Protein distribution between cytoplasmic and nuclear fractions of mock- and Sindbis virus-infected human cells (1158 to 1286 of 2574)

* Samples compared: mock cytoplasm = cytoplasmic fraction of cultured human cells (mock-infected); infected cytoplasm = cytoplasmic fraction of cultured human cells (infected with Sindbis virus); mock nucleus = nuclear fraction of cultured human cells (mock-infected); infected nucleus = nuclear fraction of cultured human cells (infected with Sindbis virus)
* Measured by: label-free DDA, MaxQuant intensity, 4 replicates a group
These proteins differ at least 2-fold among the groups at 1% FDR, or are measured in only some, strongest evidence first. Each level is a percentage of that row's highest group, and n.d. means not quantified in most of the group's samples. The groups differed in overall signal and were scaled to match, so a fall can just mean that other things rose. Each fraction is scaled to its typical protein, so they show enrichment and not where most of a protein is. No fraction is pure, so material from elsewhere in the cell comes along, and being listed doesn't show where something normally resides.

| gene name | description | mock cytoplasm | infected cytoplasm | mock nucleus | infected nucleus |
| --- | --- | --- | --- | --- | --- |
| CELF2 | CUGBP Elav-like family member 2 | 15 | 14 | 100 | 59 |
| IDH3A | Isocitrate dehydrogenase [NAD] subunit alpha, mitochondrial | 79 | 100 | 14 | 8 |
| NAE1 | NEDD8-activating enzyme E1 regulatory subunit | 100 | 98 | 5 | 4 |
| CSNK1D | Casein kinase I isoform delta | 22 | 9 | 100 | 22 |
| MAP2K1 | Dual specificity mitogen-activated protein kinase kinase 1 | 87 | 100 | 17 | 8 |
| COPG2 | Coatomer subunit gamma-2 | 86 | 100 | 10 | 14 |
| HSP90AA1 | Heat shock protein HSP 90-alpha | 87 | 100 | 18 | 17 |
| RANGAP1 | Ran GTPase-activating protein 1 | 19 | 19 | 54 | 100 |
| ANXA4 | Annexin A4 | 3 | 13 | 100 | 7 |
| MAP1B | Microtubule-associated protein 1B | 99 | 100 | 14 | 96 |
| DHX57 | Putative ATP-dependent RNA helicase DHX57 | 16 | 2 | 60 | 100 |
| DUT | Deoxyuridine 5'-triphosphate nucleotidohydrolase, mitochondrial | 100 | 91 | 12 | 5 |
| ACP1 | Low molecular weight phosphotyrosine protein phosphatase | 88 | 100 | 10 | 18 |
| PDIA6 | Protein disulfide-isomerase A6 | 84 | 100 | 15 | 15 |
| TP53RK | EKC/KEOPS complex subunit TP53RK | 82 | 100 | 7 | n.d. |
| ATIC | Bifunctional purine biosynthesis protein ATIC | 78 | 100 | 10 | 8 |
| WARS1 | Tryptophan--tRNA ligase, cytoplasmic | 86 | 100 | 9 | 8 |
| GLUD1/GLUD2 | Glutamate dehydrogenase 1, mitochondrial | 95 | 100 | 19 | 11 |
| GAPDH | Glyceraldehyde-3-phosphate dehydrogenase | 75 | 100 | 15 | 14 |
| LMAN2 | Vesicular integral-membrane protein VIP36 | 93 | 100 | 15 | 11 |
| NAA15 | N-alpha-acetyltransferase 15, NatA auxiliary subunit | 59 | 100 | 19 | 11 |
| SLC1A5 | Neutral amino acid transporter B(0) | 100 | 73 | 7 | 3 |
| LETM1 | Mitochondrial proton/calcium exchanger protein | 100 | 96 | 11 | 3 |
| CIAO2B | Cytosolic iron-sulfur assembly component 2B | 100 | 97 | 10 | n.d. |
| PGK1 | Phosphoglycerate kinase 1 | 81 | 100 | 17 | 13 |
| HDAC1 | Histone deacetylase 1 | 26 | 16 | 100 | 84 |
| MPDU1 | Mannose-P-dolichol utilization defect 1 protein | 96 | 100 | 3 | 3 |
| TIPRL | TIP41-like protein | 78 | 100 | 10 | 6 |
| SGTA | Small glutamine-rich tetratricopeptide repeat-containing protein alpha | 84 | 100 | 3 | 9 |
| SORD | Sorbitol dehydrogenase | 92 | 100 | 9 | 18 |
| PWP1 | Periodic tryptophan protein 1 homolog | 17 | 26 | 100 | 10 |
| FABP5 | Fatty acid-binding protein 5 | 69 | 100 | 7 | n.d. |
| FKBP5 | Peptidyl-prolyl cis-trans isomerase FKBP5 | 87 | 100 | 17 | 12 |
| CCT8 | T-complex protein 1 subunit theta | 96 | 100 | 24 | 17 |
| HACL1 | 2-hydroxyacyl-CoA lyase 1 | 99 | 100 | 7 | 22 |
| PMPCA | Mitochondrial-processing peptidase subunit alpha | 100 | 88 | 11 | 7 |
| IGF2BP3 | Insulin-like growth factor 2 mRNA-binding protein 3 | 15 | 14 | 42 | 100 |
| CDC73 | Parafibromin | 14 | 13 | 100 | 37 |
| RPRD1B | Regulation of nuclear pre-mRNA domain-containing protein 1B | 11 | 22 | 100 | 21 |
| UCK2 | Uridine-cytidine kinase 2 | 100 | 60 | 8 | 5 |
| SDHA | Succinate dehydrogenase [ubiquinone] flavoprotein subunit, mitochondrial | 100 | 92 | 14 | 5 |
| NNT | NAD(P) transhydrogenase, mitochondrial | 100 | 98 | 13 | 5 |
| ETFB | Electron transfer flavoprotein subunit beta | 98 | 100 | 10 | 10 |
| XPO5 | Exportin-5 | 82 | 100 | 7 | 8 |
| CMTR1 | Cap-specific mRNA (nucleoside-2'-O-)-methyltransferase 1 | 88 | 100 | 31 | 9 |
| ATP5MF | ATP synthase F(0) complex subunit f, mitochondrial | 94 | 100 | 7 | 8 |
| NUCKS1 | Nuclear ubiquitous casein and cyclin-dependent kinase substrate 1 | 87 | 100 | 25 | 8 |
| PRKRA | Interferon-inducible double-stranded RNA-dependent protein kinase activator A | 14 | 10 | 32 | 100 |
| SH3GLB2 | Endophilin-B2 | 84 | 100 | 7 | n.d. |
| TTC9C | Tetratricopeptide repeat protein 9C | 100 | 69 | 10 | 6 |
| MTAP | S-methyl-5'-thioadenosine phosphorylase | 69 | 100 | 13 | 4 |
| TXN | Thioredoxin | 77 | 100 | 17 | 23 |
| PCMT1 | Protein-L-isoaspartate(D-aspartate) O-methyltransferase | 100 | 97 | 22 | 14 |
| STK26/STK24 | Serine/threonine-protein kinase 26 | 100 | 87 | 21 | 7 |
| CDKN2A | Cyclin-dependent kinase inhibitor 2A | 100 | 72 | 25 | 13 |
| NLN | Neurolysin, mitochondrial | 100 | 98 | 11 | n.d. |
| BOD1L1 | Biorientation of chromosomes in cell division protein 1-like 1 | 19 | 10 | 50 | 100 |
| RAB4A | Ras-related protein Rab-4A | 100 | 92 | n.d. | 7 |
| AARSD1 | Alanyl-tRNA editing protein Aarsd1 | 81 | 100 | 6 | n.d. |
| PDCD5 | Programmed cell death protein 5 | 100 | 95 | 19 | 14 |
| CCT2 | T-complex protein 1 subunit beta | 92 | 100 | 23 | 16 |
| SEC63 | Translocation protein SEC63 homolog | 99 | 100 | 17 | 13 |
| AHSA1 | Activator of 90 kDa heat shock protein ATPase homolog 1 | 68 | 100 | 9 | 8 |
| HPRT1 | Hypoxanthine-guanine phosphoribosyltransferase | 74 | 100 | 15 | 17 |
| TARS1 | Threonine--tRNA ligase 1, cytoplasmic | 81 | 100 | 12 | 13 |
| CNN3 | Calponin-3 | 93 | 100 | 9 | 8 |
| GSTP1 | Glutathione S-transferase P | 97 | 100 | 13 | 8 |
| ALDH16A1 | Aldehyde dehydrogenase family 16 member A1 | 73 | 100 | 15 | 10 |
| MAPK14 | Mitogen-activated protein kinase 14 | 100 | 64 | 9 | n.d. |
| INTS5 | Integrator complex subunit 5 | 5 | 10 | 100 | 57 |
| UBQLN2 | Ubiquilin-2 | 100 | 82 | n.d. | 10 |
| ATP2A2 | Sarcoplasmic/endoplasmic reticulum calcium ATPase 2 | 89 | 100 | 19 | 12 |
| PSMB6 | Proteasome subunit beta type-6 | 83 | 100 | 17 | 13 |
| CTPS1 | CTP synthase 1 | 75 | 100 | 28 | 15 |
| AKR1A1 | Aldo-keto reductase family 1 member A1 | 96 | 100 | 13 | 14 |
| NSUN5 | 28S rRNA (cytosine-C(5))-methyltransferase | 6 | 9 | 53 | 100 |
| ME2 | NAD-dependent malic enzyme, mitochondrial | 91 | 100 | 8 | 11 |
| PFDN6 | Prefoldin subunit 6 | 95 | 100 | 18 | 13 |
| AKT2 | RAC-beta serine/threonine-protein kinase | 100 | 88 | 6 | n.d. |
| AHCY | Adenosylhomocysteinase | 83 | 100 | 12 | 15 |
| METAP1 | Methionine aminopeptidase 1 | 14 | 29 | 100 | 98 |
| LAMTOR1 | Ragulator complex protein LAMTOR1 | 17 | 11 | 54 | 100 |
| POLA2 | DNA polymerase alpha subunit B | 90 | 100 | 8 | n.d. |
| CBR3 | Carbonyl reductase [NADPH] 3 | 83 | 100 | n.d. | 7 |
| YY1 | Transcriptional repressor protein YY1 | 14 | 12 | 85 | 100 |
| SNTB2 | Beta-2-syntrophin | 15 | 16 | 69 | 100 |
| BLVRA | Biliverdin reductase A | 100 | 98 | 15 | 10 |
| HSPE1 | 10 kDa heat shock protein, mitochondrial | 96 | 100 | 20 | 14 |
| PSMD2 | 26S proteasome non-ATPase regulatory subunit 2 | 90 | 100 | 19 | 13 |
| DUSP3 | Dual specificity protein phosphatase 3 | 79 | 100 | 10 | 14 |
| CTPS2 | CTP synthase 2 | 8 | 9 | n.d. | 100 |
| AKAP8L | A-kinase anchor protein 8-like | 14 | 28 | 100 | 58 |
| ME1 | NADP-dependent malic enzyme | 73 | 100 | 21 | 4 |
| SMN1 | Survival motor neuron protein | 16 | 11 | 37 | 100 |
| SARS1 | Serine--tRNA ligase, cytoplasmic | 73 | 100 | 10 | 6 |
| GYS1 | Glycogen [starch] synthase, muscle | 93 | 100 | 7 | 11 |
| ECH1 | Delta(3,5)-Delta(2,4)-dienoyl-CoA isomerase, mitochondrial | 100 | 73 | 11 | 9 |
| TRMT10C | tRNA methyltransferase 10 homolog C | 100 | 87 | 10 | 12 |
| CCT4 | T-complex protein 1 subunit delta | 83 | 100 | 22 | 18 |
| STAU2 | Double-stranded RNA-binding protein Staufen homolog 2 | 17 | 10 | 53 | 100 |
| MTX2 | Metaxin-2 | 12 | 20 | 100 | 76 |
| CPNE1 | Copine-1 | 100 | 83 | 70 | 12 |
| WNK1 | Serine/threonine-protein kinase WNK1 | 100 | 93 | 4 | n.d. |
| NUDT19 | Acyl-coenzyme A diphosphatase NUDT19 | 98 | 100 | 9 | 9 |
| CACYBP | Calcyclin-binding protein | 82 | 100 | 23 | 13 |
| SEC24A | Protein transport protein Sec24A | 74 | 100 | 7 | n.d. |
| ECI1 | Enoyl-CoA delta isomerase 1, mitochondrial | 100 | 90 | 9 | 7 |
| MYH9 | Myosin-9 | 83 | 100 | 18 | 19 |
| MCM6 | DNA replication licensing factor MCM6 | 26 | 25 | 81 | 100 |
| EIF6 | Eukaryotic translation initiation factor 6 | 20 | 25 | 91 | 100 |
| RPL37A | Large ribosomal subunit protein eL43 | 17 | 30 | 60 | 100 |
| POLR1C | DNA-directed RNA polymerases I and III subunit RPAC1 | 20 | 19 | 97 | 100 |
| CNPY2 | Protein canopy homolog 2 | 92 | 100 | 17 | 9 |
| PAFAH1B3 | Platelet-activating factor acetylhydrolase IB subunit alpha1 | 100 | 94 | 10 | 12 |
| PIGS | GPI-anchor transamidase component PIGS | 91 | 100 | 7 | 6 |
| MIF | Macrophage migration inhibitory factor | 96 | 100 | 13 | 11 |
| DYNC1LI2 | Cytoplasmic dynein 1 light intermediate chain 2 | 86 | 100 | 10 | n.d. |
| SEPTIN9 | Septin-9 | 100 | 99 | 12 | 12 |
| CCT7 | T-complex protein 1 subunit eta | 89 | 100 | 21 | 17 |
| PGP | Glycerol-3-phosphate phosphatase | 74 | 100 | 7 | n.d. |
| COTL1 | Coactosin-like protein | 92 | 100 | n.d. | 17 |
| GSTM3 | Glutathione S-transferase Mu 3 | 76 | 100 | n.d. | 4 |
| SEPTIN7 | Septin-7 | 100 | 92 | 14 | 16 |
| RAB5C | Ras-related protein Rab-5C | 90 | 100 | 16 | 16 |
| RPL23 | Large ribosomal subunit protein uL14 | 24 | 35 | 71 | 100 |
| RAB3GAP2 | Rab3 GTPase-activating protein non-catalytic subunit | 96 | 100 | 4 | n.d. |
| SCRIB | Protein scribble homolog | 13 | 15 | 100 | 86 |
| ZMPSTE24 | CAAX prenyl protease 1 homolog | 94 | 100 | 14 | 9 |
| RPL30 | Large ribosomal subunit protein eL30 | 19 | 28 | 64 | 100 |